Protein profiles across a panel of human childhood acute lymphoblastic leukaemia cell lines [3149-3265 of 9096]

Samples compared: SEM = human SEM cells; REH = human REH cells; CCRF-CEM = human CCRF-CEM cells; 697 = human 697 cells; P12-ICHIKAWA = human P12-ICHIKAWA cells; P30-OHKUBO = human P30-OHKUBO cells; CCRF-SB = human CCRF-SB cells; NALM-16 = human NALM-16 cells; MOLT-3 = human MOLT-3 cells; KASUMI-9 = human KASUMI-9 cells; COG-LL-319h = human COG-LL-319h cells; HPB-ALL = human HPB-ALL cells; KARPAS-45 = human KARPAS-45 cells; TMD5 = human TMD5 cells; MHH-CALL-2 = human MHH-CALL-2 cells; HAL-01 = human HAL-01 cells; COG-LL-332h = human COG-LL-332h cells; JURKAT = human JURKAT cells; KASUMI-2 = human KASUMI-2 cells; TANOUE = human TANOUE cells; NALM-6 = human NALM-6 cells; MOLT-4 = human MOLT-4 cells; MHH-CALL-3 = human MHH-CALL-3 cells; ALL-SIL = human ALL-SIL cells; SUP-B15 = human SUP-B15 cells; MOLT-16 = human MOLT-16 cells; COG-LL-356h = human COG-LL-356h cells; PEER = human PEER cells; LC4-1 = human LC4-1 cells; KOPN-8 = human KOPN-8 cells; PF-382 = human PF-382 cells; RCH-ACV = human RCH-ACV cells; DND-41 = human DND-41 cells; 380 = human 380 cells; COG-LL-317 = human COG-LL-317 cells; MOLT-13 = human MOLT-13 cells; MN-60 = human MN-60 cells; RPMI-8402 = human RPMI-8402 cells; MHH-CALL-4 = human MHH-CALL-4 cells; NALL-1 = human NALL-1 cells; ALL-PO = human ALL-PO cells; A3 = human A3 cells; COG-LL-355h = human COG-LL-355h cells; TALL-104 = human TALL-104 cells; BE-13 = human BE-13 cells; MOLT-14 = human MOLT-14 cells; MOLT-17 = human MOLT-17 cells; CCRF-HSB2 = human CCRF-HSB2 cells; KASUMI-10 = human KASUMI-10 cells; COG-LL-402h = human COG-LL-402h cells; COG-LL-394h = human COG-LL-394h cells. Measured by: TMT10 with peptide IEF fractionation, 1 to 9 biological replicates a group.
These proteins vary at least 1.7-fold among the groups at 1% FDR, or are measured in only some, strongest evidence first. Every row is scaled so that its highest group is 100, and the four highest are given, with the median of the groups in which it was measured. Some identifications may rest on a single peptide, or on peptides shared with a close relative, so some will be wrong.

gene_name	description	levels
TMX3	Protein disulfide-isomerase TMX3	HPB-ALL (100), NALM-16 (93), SUP-B15 (87), TALL-104 (86), median of 51 (65)
GIPC1	PDZ domain-containing protein GIPC1	MOLT-16 (100), A3 (99), MOLT-17 (92), BE-13 (87), median of 51 (63)
NUSAP1	Nucleolar and spindle-associated protein 1	MHH-CALL-2 (100), 380 (99), HPB-ALL (99), NALL-1 (82), median of 51 (47)
INPP5F	Phosphatidylinositide phosphatase SAC2	KASUMI-2 (100), KASUMI-10 (77), 697 (77), TALL-104 (74), median of 51 (51)
RWDD2B	RWD domain-containing protein 2B	MN-60 (100), KASUMI-10 (88), COG-LL-356h (83), CCRF-SB (74), median of 51 (39)
KATNA1	Katanin p60 ATPase-containing subunit A1	HPB-ALL (100), 697 (73), MOLT-17 (71), A3 (67), median of 51 (53)
MTUS2	Microtubule-associated tumor suppressor candidate 2	COG-LL-355h (100), KASUMI-10 (98), NALM-16 (84), DND-41 (81), median of 50 (22)
S100A6	Protein S100-A6	CCRF-CEM (100), CCRF-HSB2 (94), PEER (88), MOLT-16 (86), median of 51 (19)
KPNA5	Importin subunit alpha-6	P12-ICHIKAWA (100), MOLT-3 (85), COG-LL-332h (81), TANOUE (77), median of 51 (45)
ZNF124	Zinc finger protein 124	697 (100), RCH-ACV (80), KASUMI-2 (78), SEM (75), median of 51 (40)
NINJ2	Ninjurin-2	MOLT-3 (100), MOLT-4 (93), RPMI-8402 (62), P12-ICHIKAWA (56), median of 51 (12)
SASH3	SAM and SH3 domain-containing protein 3	DND-41 (100), KASUMI-10 (96), MOLT-13 (93), NALL-1 (85), median of 51 (62)
COQ8A	Atypical kinase COQ8A, mitochondrial	ALL-PO (100), TMD5 (90), NALL-1 (71), LC4-1 (71), median of 51 (49)
ZEB1	zinc finger E-box binding homeobox 1	KARPAS-45 (100), DND-41 (92), MOLT-17 (88), HPB-ALL (85), median of 49 (35)
DHCR7	7-dehydrocholesterol reductase	JURKAT (100), NALM-6 (90), SUP-B15 (90), CCRF-SB (88), median of 51 (54)
PDE4D	phosphodiesterase 4D	ALL-PO (100), MOLT-17 (52), HAL-01 (50), COG-LL-355h (36), median of 51 (14)
AMMECR1	Nuclear protein AMMECR1	697 (100), TANOUE (88), KASUMI-9 (86), P30-OHKUBO (71), median of 51 (41)
BRME1	Break repair meiotic recombinase recruitment factor 1	DND-41 (100), RPMI-8402 (85), COG-LL-394h (81), PF-382 (79), median of 51 (35)
PAPSS1	Bifunctional 3'-phosphoadenosine 5'-phosphosulfate synthase 1	RPMI-8402 (100), PEER (90), JURKAT (85), BE-13 (83), median of 51 (61)
BMAL1	Basic helix-loop-helix ARNT-like protein 1	COG-LL-317 (100), MOLT-16 (81), COG-LL-319h (77), RPMI-8402 (74), median of 51 (45)
GGT7	Glutathione hydrolase 7	A3 (100), KARPAS-45 (71), DND-41 (56), HPB-ALL (53), median of 51 (19)
NUDT1	Oxidized purine nucleoside triphosphate hydrolase	380 (100), COG-LL-332h (96), KARPAS-45 (96), PEER (96), median of 51 (65)
SMARCD1	SWI/SNF-related matrix-associated actin-dependent regulator of chromatin subfamily D member 1	HPB-ALL (100), BE-13 (96), REH (95), MOLT-4 (87), median of 51 (64)
SSNA1	Microtubule nucleation factor SSNA1	ALL-SIL (100), CCRF-HSB2 (98), DND-41 (82), MHH-CALL-3 (79), median of 51 (50)
MIEN1	Migration and invasion enhancer 1	KARPAS-45 (100), MOLT-3 (92), COG-LL-332h (87), JURKAT (87), median of 51 (57)
NOCT	Nocturnin	KARPAS-45 (100), TANOUE (94), A3 (90), 697 (82), median of 51 (56)
SLC2A3	Solute carrier family 2, facilitated glucose transporter member 3	TALL-104 (100), CCRF-HSB2 (57), MOLT-16 (31), COG-LL-355h (29), median of 51 (13)
ROGDI	Protein rogdi homolog	ALL-PO (100), KARPAS-45 (100), JURKAT (85), KASUMI-10 (81), median of 51 (54)
ZNF75A	zinc finger protein 75a	NALM-16 (100), REH (86), MHH-CALL-4 (69), COG-LL-402h (62), median of 47 (36)
ZNF320	Zinc finger protein 320	ALL-PO (100), 697 (100), NALL-1 (99), MOLT-14 (94), median of 51 (72)
ICAM2	intercellular adhesion molecule 2	MOLT-14 (100), PF-382 (59), RPMI-8402 (56), MOLT-13 (55), median of 51 (32)
MYOF	Myoferlin	KASUMI-10 (100), CCRF-SB (56), COG-LL-394h (37), MHH-CALL-4 (34), median of 45 (10)
SURF1	Surfeit locus protein 1	COG-LL-394h (100), COG-LL-355h (80), KASUMI-10 (75), MHH-CALL-3 (74), median of 51 (55)
RWDD1	RWD domain-containing protein 1	TANOUE (100), DND-41 (93), REH (87), A3 (85), median of 51 (61)
AGPS	Alkyldihydroxyacetonephosphate synthase, peroxisomal	KOPN-8 (100), BE-13 (89), CCRF-CEM (88), PEER (87), median of 51 (72)
RNASEH2A	Ribonuclease H2 subunit A	HPB-ALL (100), DND-41 (100), BE-13 (94), COG-LL-319h (94), median of 51 (73)
MYBPH	Myosin-binding protein H	COG-LL-402h (100), COG-LL-319h (49), MHH-CALL-3 (44), KASUMI-2 (22), median of 33 (5)
RIC1	Guanine nucleotide exchange factor subunit RIC1	SUP-B15 (100), KOPN-8 (94), KASUMI-10 (88), COG-LL-356h (87), median of 51 (65)
YTHDC2	3'-5' RNA helicase YTHDC2	MN-60 (100), TALL-104 (92), MOLT-14 (82), DND-41 (82), median of 51 (67)
RFX5	DNA-binding protein RFX5	COG-LL-355h (100), TMD5 (79), COG-LL-394h (74), MHH-CALL-4 (69), median of 51 (45)
PTER	N-acetyltaurine hydrolase	COG-LL-394h (100), KASUMI-10 (97), TANOUE (76), COG-LL-355h (73), median of 51 (51)
MIER2	Mesoderm induction early response protein 2	COG-LL-394h (100), ALL-PO (85), LC4-1 (83), RPMI-8402 (80), median of 51 (60)
LMF2	Lipase maturation factor 2	ALL-PO (100), COG-LL-394h (86), TALL-104 (72), TMD5 (47), median of 51 (33)
LRRC41	leucine rich repeat containing 41	697 (100), SUP-B15 (88), ALL-PO (81), COG-LL-394h (76), median of 51 (57)
FLT1	Vascular endothelial growth factor receptor 1	CCRF-HSB2 (100), 697 (90), MOLT-13 (86), RPMI-8402 (83), median of 51 (33)
ETNK1	ethanolamine kinase 1	JURKAT (100), SEM (47), MOLT-16 (46), HPB-ALL (45), median of 51 (32)
CLSTN1	Calsyntenin-1	P12-ICHIKAWA (100), CCRF-HSB2 (99), SUP-B15 (98), MOLT-17 (79), median of 51 (51)
ERAP1	Endoplasmic reticulum aminopeptidase 1	COG-LL-394h (100), KASUMI-10 (94), COG-LL-355h (94), KASUMI-2 (89), median of 51 (60)
NME7	Nucleoside diphosphate kinase homolog 7	BE-13 (100), PEER (80), JURKAT (78), A3 (70), median of 51 (54)
ZC3H12C	zinc finger CCCH-type containing 12C	ALL-PO (100), SEM (94), KOPN-8 (93), CCRF-SB (90), median of 51 (32)
CASP3	Caspase-3	BE-13 (100), PEER (96), MOLT-14 (95), MOLT-13 (91), median of 51 (62)
AK4	Adenylate kinase 4, mitochondrial	NALM-6 (100), NALL-1 (80), TANOUE (70), 697 (67), median of 51 (35)
PET100	PET100 cytochrome c oxidase chaperone	KARPAS-45 (100), CCRF-HSB2 (77), SUP-B15 (75), P12-ICHIKAWA (72), median of 51 (45)
ZBED1	E3 SUMO-protein ligase ZBED1	HAL-01 (100), COG-LL-355h (98), KASUMI-10 (95), LC4-1 (93), median of 51 (62)
FAM98A	Protein FAM98A	MN-60 (100), COG-LL-356h (90), CCRF-SB (85), TANOUE (80), median of 51 (55)
LAMP2	Lysosome-associated membrane glycoprotein 2	COG-LL-355h (100), TALL-104 (80), KASUMI-10 (74), COG-LL-394h (68), median of 51 (31)
SSBP1	Single-stranded DNA-binding protein, mitochondrial	TANOUE (100), MOLT-4 (95), MN-60 (86), MOLT-3 (81), median of 51 (57)
NOM1	Nucleolar MIF4G domain-containing protein 1	TANOUE (100), A3 (79), NALM-6 (78), SEM (73), median of 51 (55)
PPP1R12B	Protein phosphatase 1 regulatory subunit 12B	HPB-ALL (100), COG-LL-402h (98), KASUMI-2 (97), COG-LL-319h (95), median of 51 (64)
SDK2	Protein sidekick-2	SUP-B15 (100), MHH-CALL-2 (98), NALL-1 (94), CCRF-HSB2 (87), median of 49 (30)
LGALSL	Galectin-related protein	A3 (100), MOLT-3 (80), JURKAT (79), COG-LL-356h (69), median of 51 (45)
FAM98C	Protein FAM98C	DND-41 (100), JURKAT (90), A3 (88), TALL-104 (83), median of 51 (42)
CPNE1	Copine-1	RPMI-8402 (100), P12-ICHIKAWA (93), MOLT-13 (92), BE-13 (91), median of 51 (63)
POLE4	DNA polymerase epsilon subunit 4	NALM-16 (100), SEM (95), MOLT-4 (82), RPMI-8402 (81), median of 51 (55)
C1GALT1	Glycoprotein-N-acetylgalactosamine 3-beta-galactosyltransferase 1	TANOUE (100), CCRF-CEM (95), PEER (88), TALL-104 (83), median of 51 (50)
NHERF2	Na(+)/H(+) exchange regulatory cofactor NHE-RF2	SUP-B15 (100), A3 (81), ALL-PO (81), 697 (81), median of 50 (23)
MCTS2	Malignant T-cell-amplified sequence 2	RPMI-8402 (100), MOLT-4 (85), NALM-16 (78), ALL-PO (75), median of 51 (45)
LRCH4	Leucine-rich repeat and calponin homology domain-containing protein 4	TALL-104 (100), COG-LL-355h (93), COG-LL-394h (83), MHH-CALL-4 (81), median of 51 (62)
POMT1	protein O-mannosyltransferase 1	COG-LL-332h (100), KASUMI-10 (88), MOLT-17 (88), NALM-16 (85), median of 51 (57)
TLN2	Talin-2	697 (100), JURKAT (60), TANOUE (55), NALM-16 (55), median of 51 (35)
CFAP97	Cilia- and flagella-associated protein 97	380 (100), MN-60 (100), ALL-PO (99), NALL-1 (99), median of 51 (69)
LIMS1	LIM and senescent cell antigen-like-containing domain protein 1	PEER (100), SUP-B15 (96), BE-13 (93), KOPN-8 (87), median of 51 (60)
NFATC3	Nuclear factor of activated T-cells, cytoplasmic 3	TALL-104 (100), COG-LL-317 (91), P12-ICHIKAWA (89), MOLT-17 (85), median of 51 (54)
GCA	grancalcin	HAL-01 (100), COG-LL-394h (85), COG-LL-355h (73), CCRF-SB (66), median of 51 (32)
PIM2	Serine/threonine-protein kinase pim-2	TANOUE (100), MN-60 (54), COG-LL-356h (48), KASUMI-2 (47), median of 43 (17)
KIDINS220	Kinase D-interacting substrate of 220 kDa	697 (100), CCRF-SB (89), KASUMI-2 (89), TANOUE (84), median of 51 (61)
TMEM43	Transmembrane protein 43	TALL-104 (100), COG-LL-355h (84), KASUMI-10 (83), COG-LL-394h (76), median of 51 (51)
ZNF32	Zinc finger protein 32	COG-LL-394h (100), COG-LL-317 (97), DND-41 (96), JURKAT (88), median of 51 (57)
ERN1	Serine/threonine-protein kinase/endoribonuclease IRE1	MN-60 (100), P12-ICHIKAWA (95), ALL-SIL (88), TALL-104 (82), median of 51 (36)
PLEKHH3	pleckstrin homology, MyTH4 and FERM domain containing H3	CCRF-SB (100), COG-LL-356h (73), 697 (51), CCRF-HSB2 (41), median of 46 (21)
FBN1	Fibrillin-1	KASUMI-10 (100), COG-LL-317 (67), COG-LL-356h (39), COG-LL-355h (38), median of 49 (22)
COX7A2	cytochrome c oxidase subunit 7A2	CCRF-HSB2 (100), COG-LL-402h (99), KASUMI-10 (91), MOLT-13 (84), median of 51 (61)
CYP20A1	Cytochrome P450 20A1	TALL-104 (100), BE-13 (96), COG-LL-394h (92), MOLT-4 (90), median of 51 (66)
ITPKB	Inositol-trisphosphate 3-kinase B	COG-LL-402h (100), TALL-104 (96), CCRF-CEM (89), MOLT-16 (84), median of 51 (51)
ITGB1BP1	Integrin beta-1-binding protein 1	COG-LL-394h (100), TALL-104 (91), PEER (90), MHH-CALL-4 (77), median of 51 (49)
RCBTB1	RCC1 and BTB domain-containing protein 1	TMD5 (100), COG-LL-319h (90), SUP-B15 (84), KASUMI-2 (79), median of 51 (41)
SLC16A10	Monocarboxylate transporter 10	P12-ICHIKAWA (100), COG-LL-317 (88), ALL-PO (85), MOLT-16 (78), median of 51 (48)
ICOS	Inducible T-cell costimulator	DND-41 (100), ALL-SIL (66), MOLT-14 (63), PEER (62), median of 43 (14)
SPATS2	Spermatogenesis-associated serine-rich protein 2	CCRF-SB (100), 697 (99), RCH-ACV (99), COG-LL-356h (91), median of 51 (57)
BBS1	BBSome complex member BBS1	MOLT-14 (100), DND-41 (91), RPMI-8402 (75), BE-13 (72), median of 51 (34)
RAB22A	Ras-related protein Rab-22A	COG-LL-355h (100), TALL-104 (99), COG-LL-394h (91), MOLT-13 (76), median of 51 (57)
GJC1	Gap junction gamma-1 protein	697 (100), SEM (94), REH (62), COG-LL-319h (60), median of 51 (34)
VASH2	Tubulinyl-Tyr carboxypeptidase 2	PEER (100), JURKAT (93), MOLT-4 (86), MHH-CALL-3 (76), median of 28 (45)
GNS	N-acetylglucosamine-6-sulfatase	TALL-104 (100), TMD5 (96), COG-LL-355h (88), RPMI-8402 (68), median of 51 (45)
ARPC1A	Actin-related protein 2/3 complex subunit 1A	SUP-B15 (100), KOPN-8 (75), 697 (75), HAL-01 (74), median of 51 (52)
ALDH1A1	Aldehyde dehydrogenase 1A1	697 (100), MHH-CALL-3 (85), KASUMI-2 (45), COG-LL-319h (40), median of 51 (6)
NOSIP	nitric oxide synthase interacting protein	HPB-ALL (100), JURKAT (80), 380 (75), ALL-SIL (63), median of 45 (33)
PRR5	Proline-rich protein 5	DND-41 (100), ALL-PO (90), COG-LL-402h (86), KASUMI-10 (84), median of 51 (48)
TRAF3IP1	TRAF3-interacting protein 1	MOLT-14 (100), COG-LL-402h (99), MHH-CALL-2 (94), RPMI-8402 (85), median of 51 (63)
NDST1	Bifunctional heparan sulfate N-deacetylase/N-sulfotransferase 1	KOPN-8 (100), KASUMI-10 (89), COG-LL-394h (84), CCRF-SB (83), median of 51 (53)
RIOX1	Ribosomal oxygenase 1	NALM-16 (100), BE-13 (75), HPB-ALL (71), NALM-6 (69), median of 51 (63)
SH3BGRL3	SH3 domain-binding glutamic acid-rich-like protein 3	TALL-104 (100), CCRF-HSB2 (55), MOLT-16 (47), KOPN-8 (45), median of 51 (31)
TLX3	T-cell leukemia homeobox protein 3	DND-41 (100), HPB-ALL (61), SUP-B15 (10), LC4-1 (8), median of 24 (6)
THUMPD2	U6 snRNA (guanine-N(2))-methyltransferase THUMPD2	ALL-PO (100), MHH-CALL-2 (98), COG-LL-319h (98), NALL-1 (96), median of 51 (73)
GNPNAT1	Glucosamine 6-phosphate N-acetyltransferase	RPMI-8402 (100), NALM-16 (93), MOLT-4 (83), HAL-01 (81), median of 51 (60)
PPIB	Peptidyl-prolyl cis-trans isomerase B	TANOUE (100), TALL-104 (75), CCRF-SB (66), NALM-6 (60), median of 51 (42)
ARIH2	E3 ubiquitin-protein ligase ARIH2	MN-60 (100), P30-OHKUBO (88), P12-ICHIKAWA (87), RPMI-8402 (86), median of 51 (72)
PIGX	GPI alpha-1,4-mannosyltransferase I, stabilizing subunit	COG-LL-394h (100), MOLT-14 (97), COG-LL-402h (90), MOLT-13 (84), median of 51 (52)
CD46	Membrane cofactor protein	TALL-104 (100), CCRF-SB (98), HPB-ALL (98), COG-LL-356h (91), median of 51 (56)
FLYWCH2	FLYWCH family member 2	KARPAS-45 (100), COG-LL-394h (93), COG-LL-317 (85), ALL-SIL (75), median of 51 (57)
AFF4	AF4/FMR2 family member 4	TMD5 (100), MHH-CALL-2 (95), MN-60 (94), MOLT-14 (92), median of 51 (80)
KIAA0319L	Dyslexia-associated protein KIAA0319-like protein	HPB-ALL (100), CCRF-SB (100), ALL-PO (89), TALL-104 (87), median of 51 (57)
MAPK11	Mitogen-activated protein kinase 11	CCRF-HSB2 (100), PEER (51), TALL-104 (49), A3 (38), median of 40 (20)
TAP2	Antigen peptide transporter 2	NALL-1 (100), MHH-CALL-3 (70), RCH-ACV (67), MOLT-17 (65), median of 37 (6)
GTPBP6	Putative GTP-binding protein 6	MN-60 (100), SEM (94), TANOUE (88), MHH-CALL-4 (83), median of 51 (50)
FAR1	Fatty acyl-CoA reductase 1	MOLT-16 (100), MOLT-13 (97), CCRF-HSB2 (87), MOLT-17 (78), median of 51 (48)
MIS18A	Protein Mis18-alpha	PEER (100), JURKAT (99), HPB-ALL (95), A3 (94), median of 51 (62)